Liver nucleotides in sedentary and endurance-trained adult male and female F344 rats

Six-month-old male and female Fischer 344 rats either ran on a treadmill five days a week at about 70% of their maximal oxygen uptake, with duration and intensity rising progressively, or were placed on a stationary treadmill as sedentary controls. Liver was collected after 1, 2, 4 or 8 weeks of training, and nucleotides, nucleosides, bases and related cofactors were quantified by targeted mass spectrometry. ZMP is the monophosphate form of AICAR, an intermediate of purine synthesis that can activate AMP-activated protein kinase, and S-adenosylhomocysteine is the by-product of methylation reactions that use S-adenosylmethionine.

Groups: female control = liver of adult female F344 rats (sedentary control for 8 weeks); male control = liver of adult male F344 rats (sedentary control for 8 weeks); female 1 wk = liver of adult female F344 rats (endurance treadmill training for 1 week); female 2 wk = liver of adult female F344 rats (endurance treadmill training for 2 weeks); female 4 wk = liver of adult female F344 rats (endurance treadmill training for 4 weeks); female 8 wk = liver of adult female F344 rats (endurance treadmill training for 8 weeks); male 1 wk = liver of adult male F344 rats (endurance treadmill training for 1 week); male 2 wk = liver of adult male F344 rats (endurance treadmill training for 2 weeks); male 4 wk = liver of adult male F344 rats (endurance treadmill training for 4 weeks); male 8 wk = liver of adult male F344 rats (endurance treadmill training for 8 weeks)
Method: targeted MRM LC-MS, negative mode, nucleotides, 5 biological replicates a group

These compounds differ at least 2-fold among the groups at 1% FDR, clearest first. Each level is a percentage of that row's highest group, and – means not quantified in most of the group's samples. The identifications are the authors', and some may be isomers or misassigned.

name,female control,male control,female 1 wk,female 2 wk,female 4 wk,female 8 wk,male 1 wk,male 2 wk,male 4 wk,male 8 wk
dATP,32,81,34,29,50,53,100,58,99,94
GTP,37,99,45,46,59,70,100,84,100,96
ATP,39,100,41,39,51,65,91,67,88,99
UTP,30,55,58,38,65,78,100,89,93,76
ZMP,49,21,90,84,100,90,28,38,42,50
IMP,37,90,40,57,40,56,100,75,97,81
CTP,30,66,35,28,50,66,100,72,87,53
PRPP,38,91,52,35,40,59,71,100,85,92
dCTP,43,73,52,52,55,52,100,86,94,75
S-Adenosylhomocysteine,61,49,65,100,62,80,38,44,44,58
S-AMP,85,70,86,100,50,62,41,56,52,76
Guanosine,56,100,54,80,47,42,47,54,49,45
GMP,69,96,67,83,50,62,98,70,92,100

The nucleoside triphosphates (ATP, GTP, CTP, UTP, dATP, dCTP) are generally higher in the male groups than in the female groups, while ZMP and mostly S-adenosylhomocysteine are higher in the female groups, so sex separates the groups more clearly than training duration does. Sedentary controls were collected only alongside the 8-week group, so the 1-, 2- and 4-week groups have no controls collected at the same time. Liver triphosphate levels are also sensitive to how quickly tissue is frozen after death.